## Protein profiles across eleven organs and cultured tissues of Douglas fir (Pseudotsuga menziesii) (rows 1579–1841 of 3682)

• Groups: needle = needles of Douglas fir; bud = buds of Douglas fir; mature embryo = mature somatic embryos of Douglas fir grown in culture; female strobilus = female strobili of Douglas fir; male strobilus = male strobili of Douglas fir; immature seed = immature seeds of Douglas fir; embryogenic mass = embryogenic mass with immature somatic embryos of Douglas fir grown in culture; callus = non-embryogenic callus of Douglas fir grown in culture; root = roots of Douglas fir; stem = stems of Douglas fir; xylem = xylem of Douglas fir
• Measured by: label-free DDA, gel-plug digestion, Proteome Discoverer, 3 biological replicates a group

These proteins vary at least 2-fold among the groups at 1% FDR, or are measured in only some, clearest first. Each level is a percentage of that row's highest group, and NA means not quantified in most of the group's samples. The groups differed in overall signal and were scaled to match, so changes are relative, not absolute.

gene_or_accession	description	needle	bud	mature embryo	female strobilus	male strobilus	immature seed	embryogenic mass	callus	root	stem	xylem
PSME_00015016-RA	nuclear valosin-containing protein-like isoform X1	4	45	8	66	44	100	4	NA	26	9	6
PSME_00016703-RA	ran-binding protein 1 homolog b	NA	11	34	17	32	69	18	11	100	6	NA
PSME_00031742-RA	COBRA-like protein 7	NA	11	17	5	31	NA	100	17	27	NA	NA
PSME_00003908-RA	1,2-dihydroxy-3-keto-5-methylthiopentene dioxygenase 2	7	12	NA	20	16	24	31	100	44	21	37
PSME_00052586-RA	probable aldo-keto reductase 1	74	5	17	NA	6	90	6	NA	8	100	NA
PSME_00055362-RA	glutathione S-transferase U17-like	NA	3	3	5	6	6	100	2	4	2	NA
PSME_00029681-RA	nifU-like N-terminal domain-containing protein	36	25	8	14	22	NA	3	7	14	41	100
PSME_00011903-RA	heat shock protein	50	35	100	23	13	66	98	50	27	27	18
PSME_00003125-RA	UDP-glucose:glycoprotein glucosyltransferase	49	24	67	65	20	49	100	6	26	36	5
PSME_00016881-RA	40S ribosomal protein S3a-like	18	57	100	65	16	56	41	10	62	12	NA
PSME_00041395-RA		22	10	58	3	33	72	43	100	7	99	99
PSME_00004541-RA	Purple acid phosphatase precursor, putative	21	3	7	7	12	NA	100	13	3	NA	NA
PSME_00009974-RA	Cyanate hydratase, putative	29	4	39	9	70	100	4	26	63	58	71
PSME_00051304-RA	actin-7-like isoform X1	18	34	11	36	39	16	31	16	100	26	14
PSME_00034634-RA	dolichyl-diphosphooligosaccharide--protein glycosyltransferase subunit STT3B	5	13	25	29	20	100	35	8	9	10	9
PSME_00000157-RA	UDP-glucuronate 4-epimerase 3	NA	28	11	37	96	NA	100	5	47	14	NA
PSME_00019161-RA	aspartic proteinase Asp1	NA	35	6	84	83	25	13	28	12	84	100
PSME_00019501-RA	mitochondrial outer membrane protein porin of 36 kDa	48	46	34	39	32	17	100	82	43	31	46
PSME_00003605-RA	asparagine--tRNA ligase, cytoplasmic 1 isoform X2	6	14	9	17	7	14	17	11	8	100	NA
PSME_00010101-RA	obg-like ATPase 1-like	75	96	34	67	76	67	66	54	100	58	17
PSME_00006859-RA	ubiquitin carboxyl-terminal hydrolase 13 isoform X1	28	8	89	60	4	100	19	NA	8	70	NA
PSME_00002373-RA	transcription elongation factor A protein 1-like	16	100	26	56	3	NA	14	NA	22	8	NA
PSME_00001208-RA	xyloglucan endotransglucosylase/hydrolase protein 9	NA	1	NA	3	<1	NA	3	100	1	4	12
PSME_00034854-RA	dihydroflavonol-4-reductase-like	87	NA	NA	3	NA	NA	NA	19	100	11	NA
PSME_00038014-RA	protein couch potato-like	4	19	100	24	59	22	55	48	27	57	41
PSME_00028627-RA	probable xyloglucan endotransglucosylase/hydrolase protein B	NA	48	13	32	3	NA	23	100	14	NA	5
PSME_00047503-RA	2-methylene-furan-3-one reductase-like	9	38	NA	37	52	NA	NA	24	32	49	100
PSME_00042707-RA	gibberellic acid methyltransferase 2	NA	5	NA	3	5	NA	NA	44	100	NA	5
PSME_00015720-RA	peroxisomal membrane protein 11C-like	25	12	12	25	23	68	42	100	65	54	10
PSME_00027179-RA	heterogeneous nuclear ribonucleoprotein A1, A2/B1 homolog	11	6	28	NA	NA	48	100	34	NA	2	NA
PSME_00005334-RA	actin	NA	7	15	22	16	NA	72	7	100	13	NA
PSME_00005604-RA	asparagine synthetase	49	35	100	33	6	51	95	14	18	18	NA
PSME_00016306-RA	40S ribosomal protein S19-3	77	38	22	74	73	40	16	12	100	30	10
PSME_00000155-RA	probable leucine-rich repeat receptor-like protein kinase At1g35710	NA	35	8	69	100	NA	40	5	54	13	37
PSME_00019311-RA	nicotinate phosphoribosyltransferase isoform X2	36	13	100	24	19	97	56	55	32	62	35
PSME_00001699-RA	probable acyl-activating enzyme 1, peroxisomal	NA	NA	14	NA	2	NA	43	100	9	NA	NA
PSME_00048649-RA	heterogeneous nuclear ribonucleoprotein 1	6	28	69	69	95	13	100	29	80	22	NA
PSME_00009972-RA	glyceraldehyde-3-phosphate dehydrogenase, cytosolic	51	10	15	7	14	33	6	26	14	26	100
PSME_00012533-RA	40S ribosomal protein S2-2-like	19	53	79	67	10	100	54	15	14	7	NA
PSME_00001068-RA	fumarylacetoacetase-like	56	51	19	26	77	38	14	31	36	80	100
PSME_00047537-RA	glucan endo-1,3-beta-glucosidase	9	95	91	83	14	6	63	69	100	47	NA
PSME_00015702-RA	probable trans-2-enoyl-CoA reductase, mitochondrial	17	7	27	5	19	29	8	100	13	18	86
PSME_00044328-RA	14-3-3-like protein	7	8	24	11	20	100	48	39	50	18	37
PSME_00036946-RA	KH domain-containing protein At4g18375-like	37	100	83	55	44	16	46	32	39	55	39
PSME_00032339-RA	LOW QUALITY PROTEIN: lysine-specific histone demethylase 1 homolog 3	10	100	49	49	16	8	22	25	16	29	38
PSME_00010082-RA	tropinone reductase homolog At1g07440-like isoform X2	9	5	100	3	3	20	8	26	8	18	23
PSME_00014266-RA	protein disulfide-isomerase like 2-1	53	78	18	93	100	48	46	34	97	75	80
PSME_00029523-RA	tyrosyl-DNA phosphodiesterase 2-like isoformX1	NA	5	100	5	NA	9	12	35	14	5	8
PSME_00006384-RA	AMP dependent CoA ligase, putative	NA	NA	NA	NA	76	100	NA	NA	2	NA	NA
PSME_00052508-RA	protein PSP2	2	4	100	6	6	NA	60	22	3	4	NA
PSME_00001084-RA	probable serine/threonine-protein kinase At4g35230	47	43	11	34	24	7	13	27	40	49	100
PSME_00035705-RA	arginine biosynthesis bifunctional protein ArgJ, chloroplastic	22	20	61	13	42	43	40	100	40	48	63
PSME_00017046-RA	heat shock 70 kDa protein, mitochondrial	NA	55	62	38	53	NA	100	5	32	11	10
PSME_00052927-RA	ubiquitin-conjugating enzyme E2 5A-like	29	43	17	38	64	25	17	14	39	55	100
PSME_00015181-RA	glutamate synthase 1	NA	22	26	34	13	16	64	44	100	8	NA
PSME_00021754-RA	putative methyltransferase DDB_G0268948	3	2	18	2	1	34	72	100	4	5	NA
PSME_00019499-RA	acetylglutamate kinase, chloroplastic-like	5	9	45	25	89	15	100	36	50	33	NA
PSME_00015352-RA	proteasome subunit alpha	5	17	24	24	30	83	63	100	50	30	31
PSME_00035683-RA	cysteine-rich repeat secretory protein 15-like isoform X1	NA	NA	NA	NA	NA	NA	NA	NA	NA	100	2
PSME_00018977-RA	putative methionine--tRNA ligase	18	67	89	51	42	38	100	82	40	27	11
PSME_00012516-RA	alpha-glucan phosphorylase, H isozyme-like	39	10	100	11	19	33	19	18	17	51	21
PSME_00000472-RA	3-ketoacyl-acyl carrier protein synthase I	NA	100	25	80	5	NA	NA	14	NA	NA	NA
PSME_00007040-RA	aspartic proteinase nepenthesin-2	2	NA	5	NA	NA	NA	100	NA	NA	1	NA
PSME_00032483-RA	phosphoglycolate phosphatase 1B, chloroplastic-like	100	5	5	8	9	4	4	6	2	12	10
PSME_00006791-RA	non-symbiotic hemoglobin, putative	NA	NA	4	NA	NA	NA	12	100	25	NA	4
PSME_00056819-RA	ribosomal L1 domain-containing protein 1 isoform X1	11	100	45	64	18	15	56	14	26	9	NA
PSME_00027010-RA	extensin-2 isoform X1	14	18	5	26	NA	NA	30	48	55	100	46
PSME_00056615-RA	arogenate dehydratase/prephenate dehydratase 6, chloroplastic-like	10	100	12	56	3	6	15	4	43	NA	17
PSME_00001914-RA	thiol protease aleurain-like	76	14	14	31	100	NA	66	3	20	15	72
PSME_00009106-RA	dynamin-related protein 3A	12	24	16	31	28	3	100	12	27	7	NA
PSME_00016870-RA	xylose isomerase-like	33	16	24	11	41	41	37	100	9	43	61
PSME_00021751-RA	putative methyltransferase DDB_G0268948	NA	4	19	NA	NA	100	96	61	53	5	NA
PSME_00001460-RA	ATP-dependent Clp protease proteolytic subunit 3, chloroplastic	100	19	16	21	19	10	12	25	11	50	34
PSME_00019910-RA	probable protein arginine N-methyltransferase 3	8	16	10	83	100	40	36	5	18	8	24
PSME_00046007-RA	alpha-1,4-glucan-protein synthase	29	69	19	100	77	41	34	21	89	40	61
PSME_00025051-RA	hypothetical protein GUITHDRAFT_137962	NA	NA	100	NA	4	10	NA	NA	NA	NA	NA
PSME_00034021-RA	NECAP-like protein CG9132	6	6	15	4	100	13	11	37	19	9	22
PSME_00019862-RA	vesicle-associated protein 4-1	NA	99	80	44	3	NA	76	83	100	35	8
PSME_00029234-RA	pyruvate decarboxylase 2	11	10	100	9	7	12	77	54	9	10	NA
PSME_00021154-RA	E3 ubiquitin-protein ligase KEG-like isoform X2	16	10	100	17	3	23	29	11	24	15	22
PSME_00037608-RA	small glutamine-rich tetratricopeptide repeat-containing protein-like	44	80	13	58	100	29	8	17	7	49	19
PSME_00050706-RA		6	5	25	NA	NA	NA	87	100	NA	15	NA
PSME_00008230-RA	multiple organellar RNA editing factor 8, chloroplastic/mitochondrial-like	NA	2	NA	4	NA	NA	100	NA	NA	NA	NA
PSME_00012432-RA	LOW QUALITY PROTEIN: late embryogenesis abundant protein D-34	NA	5	62	3	100	NA	2	NA	8	4	NA
PSME_00001470-RA	proline synthase co-transcribed bacterial homolog protein isoform X2	100	31	19	5	30	27	49	28	13	36	12
PSME_00055015-RA	6-phosphogluconate dehydrogenase, decarboxylating 1, chloroplastic-like isoform X3	66	37	70	41	100	94	38	74	56	30	9
PSME_00010271-RA	laccase-12	NA	NA	NA	2	4	NA	25	100	14	7	NA
PSME_00009870-RA	aspartate aminotransferase, chloroplastic	100	14	31	34	39	39	49	37	25	19	36
PSME_00006921-RA	N-alpha-acetyltransferase 16, NatA auxiliary subunit-like	100	55	14	NA	5	NA	36	NA	41	14	NA
PSME_00035477-RA	2-methylene-furan-3-one reductase-like	9	4	NA	NA	NA	100	NA	16	NA	13	97
PSME_00042446-RA	syntaxin-52	19	39	14	34	43	NA	28	18	60	40	100
PSME_00037425-RA	transaldolase-like protein	9	9	8	8	11	25	18	100	22	9	17
PSME_00000494-RA	probable aminotransferase TAT2 isoform X2	14	5	8	9	100	16	19	82	4	13	4
PSME_00049467-RA	non-specific phospholipase C1	100	11	28	16	48	NA	20	16	30	35	6
PSME_00038701-RA	farnesyl pyrophosphate synthase 1-like	35	3	9	6	NA	65	78	100	18	7	NA
PSME_00002998-RA	protein DA1-related 1	52	71	14	93	96	63	39	37	100	77	80
PSME_00026199-RA	aldehyde dehydrogenase family 2 member B7, mitochondrial-like	100	9	18	6	12	NA	5	40	NA	NA	10
PSME_00036887-RA	ATP synthase CF1 beta chain (chloroplast)	100	<1	2	<1	2	10	5	NA	5	7	13
PSME_00043898-RA	L-arabinokinase	36	5	7	32	38	86	56	100	13	23	NA
PSME_00034015-RA	argininosuccinate synthase, chloroplastic-like	NA	45	22	4	6	NA	8	34	33	100	13
PSME_00019174-RA	probable beta-D-xylosidase 2	100	5	NA	NA	NA	NA	NA	NA	NA	75	NA
PSME_00015903-RA	eukaryotic translation initiation factor 4G	17	4	35	100	4	35	35	6	11	13	6
PSME_00047885-RA	erlin-2-B	17	32	47	22	38	60	57	39	16	44	100
PSME_00000063-RA	Late embryogenesis abundant protein Lea14-A, putative	15	37	18	64	39	40	39	28	100	16	88
PSME_00035104-RA	ferritin-3, chloroplastic	54	20	74	8	31	12	17	100	20	33	16
PSME_00023043-RA	monodehydroascorbate reductase	29	11	24	36	21	19	100	98	31	62	31
PSME_00045635-RA	40S ribosomal protein S18	13	37	64	53	68	100	24	8	63	22	NA
PSME_00032391-RA	exocyst complex component SEC10	18	60	77	64	94	12	28	20	78	33	100
PSME_00004141-RA	arginine--tRNA ligase, cytoplasmic	72	17	27	17	15	78	74	100	72	54	35
PSME_00003708-RA	far upstream element-binding protein 1-like	12	17	90	10	60	NA	82	100	6	23	21
PSME_00001556-RA	not_annotated	18	30	NA	58	30	100	NA	NA	NA	57	7
PSME_00004982-RA	beta-glucosidase 24-like	NA	NA	8	1	NA	NA	40	100	12	NA	NA
PSME_00019769-RA	26S protease regulatory subunit 6A homolog A	22	28	57	25	33	20	80	100	68	23	9
PSME_00049316-RA	LOW QUALITY PROTEIN: early nodulin-like protein 2	NA	NA	NA	NA	100	4	NA	NA	8	6	NA
PSME_00018456-RA	T-complex protein 1 subunit beta	10	25	32	19	21	64	73	100	24	15	10
PSME_00050657-RA	2-oxoacid-dependent dioxygenase	16	NA	NA	8	NA	98	NA	NA	NA	32	100
PSME_00055567-RA	ruvB-like 2	24	48	28	17	9	57	42	45	100	74	13
PSME_00000392-RA	copper transport protein ATX1-like	10	42	36	45	47	32	23	16	100	26	18
PSME_00026768-RA	prolyl endopeptidase-like	NA	7	44	20	NA	100	83	20	2	12	8
PSME_00001855-RA	ribonucleoprotein, chloroplast, putative	100	16	20	47	9	34	NA	12	4	35	33
PSME_00019467-RA	splicing factor U2af large subunit B-like isoform X2	NA	15	100	10	3	67	77	10	6	19	NA
PSME_00014992-RA	NAD(P)-binding Rossmann-fold superfamily protein isoform 2, partial	7	6	44	13	37	100	13	13	10	17	14
PSME_00027224-RA	cationic peroxidase 1-like	100	NA	2	NA	NA	NA	NA	NA	NA	NA	NA
PSME_00030252-RA	probable enoyl-CoA hydratase, mitochondrial	28	10	15	2	61	31	30	100	75	44	NA
PSME_00010236-RA	probable glutathione S-transferase	NA	3	NA	NA	9	NA	NA	NA	100	13	NA
PSME_00022661-RA	ATP-dependent Clp protease proteolytic subunit 6, chloroplastic	100	23	18	21	17	12	16	35	16	46	25
PSME_00001575-RA	Defensin MtDef4.4	7	NA	NA	NA	NA	NA	NA	NA	NA	100	3
PSME_00038848-RA	granule-bound starch synthase 2, chloroplastic/amyloplastic	46	6	34	7	20	NA	12	18	12	34	100
PSME_00029973-RA	scopoletin glucosyltransferase	70	8	4	12	NA	NA	100	41	29	NA	NA
PSME_00005300-RA	carbamoyl-phosphate synthase large chain, chloroplastic-like	16	28	49	29	45	100	41	42	13	26	14
PSME_00002959-RA	Desiccation-related protein PCC13-62	NA	NA	NA	NA	NA	100	NA	NA	NA	2	NA
PSME_00000169-RA	villin-3	12	58	75	57	52	22	32	66	100	42	22
PSME_00019619-RA	40S ribosomal protein S24-1	3	12	32	14	5	100	30	3	11	NA	NA
PSME_00040732-RA	probable phospholipid hydroperoxide glutathione peroxidase	100	26	5	16	7	NA	NA	19	84	60	11
PSME_00025338-RA	threonine dehydratase biosynthetic, chloroplastic	11	100	44	65	11	18	69	18	35	8	6
PSME_00001820-RA	probable transaldolase	12	10	100	6	41	25	11	12	7	12	41
PSME_00036544-RA	Lipid transfer protein	NA	NA	22	100	44	7	56	40	16	NA	NA
PSME_00040846-RA	2-oxoacid-dependent dioxygenase	38	22	24	21	29	49	15	53	52	74	100
PSME_00055141-RA	heat shock 22 kDa protein, mitochondrial isoform X1	NA	7	12	6	6	100	15	15	28	5	16
PSME_00000258-RA	60S ribosomal protein L14-1	16	85	44	100	30	63	62	14	31	20	NA
PSME_00025641-RA	vacuolar protein sorting-associated protein 32 homolog 2-like	7	39	7	6	90	NA	30	5	100	47	89
PSME_00005258-RA	enolase	74	42	100	3	22	67	40	100	41	27	NA
PSME_00026888-RA	bifunctional monothiol glutaredoxin-S16, chloroplastic	100	14	9	12	8	11	7	16	10	43	54
PSME_00011032-RA	gamma aminobutyrate transaminase 3, chloroplastic	51	30	24	18	31	60	23	48	60	85	100
PSME_00032969-RA	GEM-like 1	10	20	11	10	37	10	10	25	43	29	100
PSME_00004917-RA	probable acyl-activating enzyme 18, peroxisomal isoform X1	9	6	15	44	35	31	22	67	100	5	10
PSME_00000510-RA	serine/threonine protein phosphatase 2A 59 kDa regulatory subunit B' gamma isoform-like	52	45	10	22	11	30	48	57	100	37	48
PSME_00016862-RA	histone acetyltransferase HAC1	NA	100	8	72	30	21	NA	6	3	31	38
PSME_00024193-RA	coatomer subunit alpha-1	18	7	83	34	8	97	100	19	8	10	NA
PSME_00041121-RA	bifunctional aspartokinase/homoserine dehydrogenase 1, chloroplastic-like	4	20	33	33	17	65	93	100	66	7	33
PSME_00046448-RA	2-oxoglutarate-iron(II)-dependent oxygenase	28	NA	21	9	12	NA	13	15	8	33	100
PSME_00020125-RA	uricase-2	32	21	59	35	33	81	68	100	45	19	15
PSME_00011205-RA	alcohol dehydrogenase 1	14	NA	100	NA	8	20	35	30	6	6	NA
PSME_00031581-RA	target of Myb protein 1	9	12	10	49	36	37	100	45	46	24	9
PSME_00052708-RA	not_annotated	19	25	10	19	15	NA	12	18	30	28	100
PSME_00000817-RA	SAL1 phosphatase-like	45	37	20	33	18	11	6	23	16	75	100
PSME_00023768-RA		36	26	74	43	94	40	100	60	44	20	9
PSME_00045933-RA	urease accessory protein G isoform X1	4	86	38	100	32	61	28	41	58	34	56
PSME_00014883-RA	YTH domain-containing family protein 2	NA	19	100	2	7	83	37	17	15	6	NA
PSME_00003032-RA	acyl-coenzyme A oxidase 3, peroxisomal-like isoform X1	100	22	6	33	26	79	NA	NA	37	NA	NA
PSME_00010418-RA	Carbonic anhydrase 2, CA2 isoform 1	100	6	4	12	19	NA	NA	NA	2	18	4
PSME_00049802-RA	UDP-glycosyltransferase 92A1	NA	8	100	3	NA	53	2	77	NA	5	NA
PSME_00023453-RA	probable protein phosphatase 2C 55	50	36	22	21	32	10	22	38	16	35	100
PSME_00025842-RA	internal alternative NAD(P)H-ubiquinone oxidoreductase A1, mitochondrial-like	34	48	84	88	72	89	100	30	64	27	10
PSME_00017396-RA	ureidoglycolate hydrolase, putative	100	45	21	48	53	7	41	34	45	70	90
PSME_00004438-RA	aminopeptidase M1	NA	8	13	10	6	66	100	66	16	16	12
PSME_00012821-RA	Uncharacterized protein isoform 3	20	24	13	20	22	13	14	25	26	41	100
PSME_00019563-RA		100	NA	6	NA	NA	NA	NA	3	NA	3	NA
PSME_00032790-RA	formate--tetrahydrofolate ligase-like	77	42	16	60	44	23	18	39	14	51	100
PSME_00032898-RA	aldose 1-epimerase	98	30	8	64	17	11	16	100	7	38	56
PSME_00035741-RA	Calmodulin-binding protein isoform 1	61	100	87	49	36	5	59	54	27	71	30
PSME_00017263-RA	asparagine synthetase	NA	NA	100	4	16	8	NA	4	NA	NA	4
PSME_00038475-RA	isocitrate dehydrogenase	26	NA	100	NA	NA	4	17	49	<1	NA	NA
PSME_00017555-RA	SNF1-related protein kinase regulatory subunit gamma-1-like	10	8	100	12	25	73	25	18	NA	27	26
PSME_00039228-RA	probable receptor protein kinase TMK1	NA	19	43	6	8	NA	100	NA	NA	NA	NA
PSME_00005373-RA	endophilin-A1	9	48	21	42	62	11	30	24	100	31	20
PSME_00018319-RA	peptidyl-prolyl cis-trans isomerase NIMA-interacting 4	NA	100	84	40	22	18	53	52	46	7	NA
PSME_00002468-RA	ubiquitin domain-containing protein DSK2a-like	76	57	100	34	51	6	36	41	60	31	15
PSME_00030692-RA	basic leucine zipper and W2 domain-containing protein 2-like	52	55	37	61	52	100	71	39	46	61	12
PSME_00020560-RA	flowering time control protein FCA isoform X4	NA	NA	63	7	NA	100	74	9	4	52	NA
PSME_00010903-RA	luminal-binding protein	15	25	31	34	70	100	32	28	41	31	26
PSME_00005016-RA	pyruvate dehydrogenase (acetyl-transferring) kinase, mitochondrial	100	28	13	17	17	NA	5	19	11	18	33
PSME_00005378-RA	vacuolar protein sorting-associated protein 35B	NA	6	6	NA	9	100	54	84	45	25	NA
PSME_00009195-RA	farnesylcysteine lyase	100	31	48	22	61	61	48	67	43	67	7
PSME_00042204-RA	ubiquitin-conjugating enzyme E2 4	8	67	39	35	93	13	66	14	100	54	36
PSME_00031488-RA	indole-3-acetate O-methyltransferase 1-like	NA	NA	NA	NA	NA	NA	3	100	4	NA	NA
PSME_00042934-RA	FAS-associated factor 2	21	69	83	72	100	83	47	9	37	44	45
PSME_00008870-RA	allene oxide synthase, chloroplastic-like	27	NA	11	NA	NA	NA	1	100	NA	NA	6
PSME_00025339-RA	threonine dehydratase biosynthetic, chloroplastic-like	8	100	55	88	21	NA	86	19	24	15	27
PSME_00003087-RA		16	14	27	21	50	35	100	72	23	23	10
PSME_00034048-RA	22.0 kDa class IV heat shock protein-like	NA	NA	14	NA	NA	75	2	NA	6	NA	100
PSME_00038097-RA	actin-101-like isoform X1	NA	28	NA	37	48	NA	20	9	74	27	100
PSME_00020186-RA	photosystem I P700 chlorophyll A apoprotein A2	100	NA	NA	56	2	NA	NA	NA	NA	50	NA
PSME_00014533-RA	GDSL esterase/lipase At4g01130-like	12	NA	9	4	NA	NA	100	65	86	NA	NA
PSME_00009243-RA	aldehyde dehydrogenase family 3 member F1	9	58	19	100	20	10	11	NA	NA	2	NA
PSME_00029555-RA	folic acid synthesis protein fol1-like isoform X3	60	31	26	6	15	NA	36	100	27	27	NA
PSME_00036102-RA	neutral ceramidase-like	NA	NA	NA	4	NA	NA	3	NA	NA	NA	100
PSME_00003753-RA	60S ribosomal protein L37a-like isoform X1	28	65	52	74	22	100	31	15	52	11	NA
PSME_00025480-RA	callose synthase 3	NA	15	8	10	16	NA	8	34	43	47	100
PSME_00002674-RA	short-chain dehydrogenase reductase 2a-like	100	9	NA	8	9	NA	NA	NA	NA	88	12
PSME_00032667-RA	histone acetyltransferase type B catalytic subunit	7	62	44	52	22	13	100	9	8	11	NA
PSME_00041404-RA	shikimate O-hydroxycinnamoyltransferase-like	25	100	NA	68	NA	NA	3	2	NA	NA	NA
PSME_00004353-RA	ATP-dependent 6-phosphofructokinase 5, chloroplastic-like isoform X1	25	19	22	23	34	33	42	90	69	34	100
PSME_00020576-RA	protein ECERIFERUM 26-like	6	44	10	100	29	22	6	NA	NA	NA	NA
PSME_00023736-RA	pyruvate dehydrogenase E1 component subunit alpha, mitochondrial	NA	NA	100	5	44	51	NA	NA	NA	NA	10
PSME_00003116-RA	aromatic amino acid hydroxylase, partial	37	NA	3	NA	NA	7	24	100	NA	NA	NA
PSME_00018749-RA	LOW QUALITY PROTEIN: GMP synthase	21	100	50	65	55	53	88	35	23	25	12
PSME_00045849-RA	probable aldo-keto reductase 2	100	40	16	36	29	71	NA	83	33	31	76
PSME_00011436-RA	carbamoyl-phosphate synthase small chain, chloroplastic-like	31	53	41	35	100	23	31	35	33	39	8
PSME_00007472-RA	polygalacturonase QRT3 isoform X1	NA	NA	4	NA	100	NA	NA	19	4	NA	5
PSME_00002159-RA	uninformative	NA	2	22	NA	NA	NA	100	5	NA	2	NA
PSME_00054944-RA	UDP-glycosyltransferase 74E1	21	9	NA	NA	6	NA	NA	5	52	64	100
PSME_00012511-RA	NAD-dependent malic enzyme 62 kDa isoform, mitochondrial-like	85	13	28	12	15	55	23	68	25	59	100
PSME_00030126-RA	universal stress protein A-like protein isoform X1	55	15	2	NA	NA	NA	14	100	9	49	62
PSME_00035376-RA	microtubule-associated protein RP/EB family member 1B-like	NA	42	29	41	31	NA	50	18	100	8	NA
PSME_00017619-RA	caffeic acid 3-O-methyltransferase-like	100	4	3	NA	4	NA	2	8	8	23	NA
PSME_00037866-RA	adipocyte plasma membrane-associated protein-like	NA	24	NA	93	100	10	5	3	NA	15	NA
PSME_00018457-RA	T-complex protein 1 subunit beta-like	9	27	31	39	24	100	67	77	29	21	9
PSME_00044806-RA	thioredoxin X, chloroplastic	100	8	2	7	NA	4	8	24	4	30	NA
PSME_00004399-RA	expansin-like B1	NA	NA	3	NA	100	6	NA	7	NA	6	NA
PSME_00012153-RA	peroxisomal acyl-coenzyme A oxidase 1	18	10	19	14	19	100	49	51	14	10	NA
PSME_00022123-RA	pectinesterase 31	NA	19	1	100	64	NA	NA	NA	48	10	5
PSME_00042095-RA	short-chain dehydrogenase reductase 2a	3	3	NA	4	NA	2	NA	NA	NA	22	100
PSME_00016525-RA	galactokinase	24	18	36	16	18	100	12	31	20	25	55
PSME_00026942-RA	pyruvate kinase isozyme A, chloroplastic	23	19	26	21	46	100	21	13	6	10	NA
PSME_00009208-RA	serine--tRNA ligase isoform X2	57	100	46	57	68	67	55	53	78	61	14
PSME_00049876-RA	probable xyloglucan endotransglucosylase/hydrolase protein 10	NA	6	2	4	7	9	NA	1	3	100	NA
PSME_00002987-RA	beta-glucosidase 13 isoform X2	NA	NA	NA	NA	NA	NA	NA	2	100	NA	NA
PSME_00056928-RA	disease resistance response protein 206-like	100	NA	3	NA	NA	NA	NA	NA	4	32	NA
PSME_00016744-RA	60S ribosomal protein L32-1	NA	38	22	45	21	100	26	5	22	NA	NA
PSME_00010402-RA	serine carboxypeptidase-like 42	3	6	19	5	9	38	11	100	3	6	4
PSME_00029794-RA	Periplasmic beta-glucosidase	NA	8	36	18	67	19	19	33	53	15	100
PSME_00042893-RA	isoflavone reductase-like protein	21	2	7	12	NA	NA	NA	2	NA	100	NA
PSME_00056127-RA	acetyl-CoA carboxylase beta subunit (chloroplast)	NA	5	29	10	26	100	48	20	13	10	NA
PSME_00042678-RA	dehydration-responsive protein RD22-like	NA	NA	NA	100	2	NA	NA	4	NA	NA	NA
PSME_00016521-RA	electron transporter, putative	42	63	18	78	78	NA	11	16	48	33	100
PSME_00043627-RA	hypersensitive-induced response protein 4	18	16	87	15	100	31	6	16	17	46	88
PSME_00023958-RA	homoserine kinase	31	71	100	37	51	15	80	74	56	9	NA
PSME_00050554-RA	wall-associated receptor kinase-like 10	NA	6	NA	11	10	NA	100	63	41	NA	17
PSME_00034311-RA	glucan endo-1,3-beta-glucosidase 11-like isoform X1	8	34	22	46	95	NA	8	9	100	49	93
PSME_00005372-RA	40S ribosomal protein S3a-like	63	61	100	80	23	68	38	10	65	29	NA
PSME_00035579-RA	probable linoleate 9S-lipoxygenase 5	4	69	NA	100	8	12	7	14	5	6	NA
PSME_00006168-RA	Diphosphomevalonate decarboxylase	49	19	28	16	15	17	14	22	28	37	100
PSME_00043776-RA	heme-binding protein 2	100	12	35	36	37	36	12	6	6	37	28
PSME_00011074-RA	pleckstrin homology domain-containing family A member 8-like	4	14	22	11	26	15	48	31	100	10	9
PSME_00042165-RA		NA	NA	8	NA	4	100	2	5	7	4	20
PSME_00055987-RA	putative GDP-L-fucose synthase 2	10	26	27	37	70	11	80	39	100	7	NA
PSME_00033826-RA	allene oxide cyclase 2, chloroplastic-like	27	20	NA	NA	12	15	NA	100	9	34	87
PSME_00047035-RA	CAAX prenyl protease 1 homolog	100	5	5	2	NA	NA	NA	44	9	43	29
PSME_00040504-RA	thioredoxin domain-containing protein 9 homolog	12	36	16	14	100	53	30	18	55	11	59
PSME_00005358-RA	40S ribosomal protein S24-1-like	18	32	53	21	7	100	33	6	21	4	NA
PSME_00052811-RA	not_annotated	NA	NA	100	NA	66	NA	NA	3	NA	4	18
PSME_00044646-RA		31	5	6	10	22	NA	33	NA	79	96	100
PSME_00054700-RA	UDP-glycosyltransferase 85A2-like	NA	6	5	19	4	5	NA	9	NA	100	NA
PSME_00017817-RA	40S ribosomal protein S14	41	100	41	79	41	37	41	22	76	39	NA
PSME_00054408-RA	DNA-directed RNA polymerases IV and V subunit 2-like	NA	NA	100	NA	2	34	2	NA	NA	17	NA
PSME_00006933-RA	polyadenylate-binding protein RBP47 isoform X2	5	8	66	7	100	22	81	49	25	84	68
PSME_00011146-RA	alpha-L-fucosidase 2	6	18	18	16	7	NA	3	19	14	26	100
PSME_00002345-RA	aspartate aminotransferase, mitochondrial	100	30	27	36	65	68	47	71	69	36	20
PSME_00022970-RA	superkiller viralicidic activity 2-like 2	34	76	100	66	17	29	92	19	11	43	NA
PSME_00043533-RA	protein EXORDIUM-like 2	16	7	NA	4	NA	NA	100	NA	8	6	NA
PSME_00038303-RA	cationic peroxidase 1-like	NA	5	NA	NA	NA	NA	NA	NA	NA	NA	100
PSME_00036543-RA	leucine-rich repeat receptor-like protein kinase TDR isoform X1	NA	25	NA	20	25	7	100	NA	NA	8	65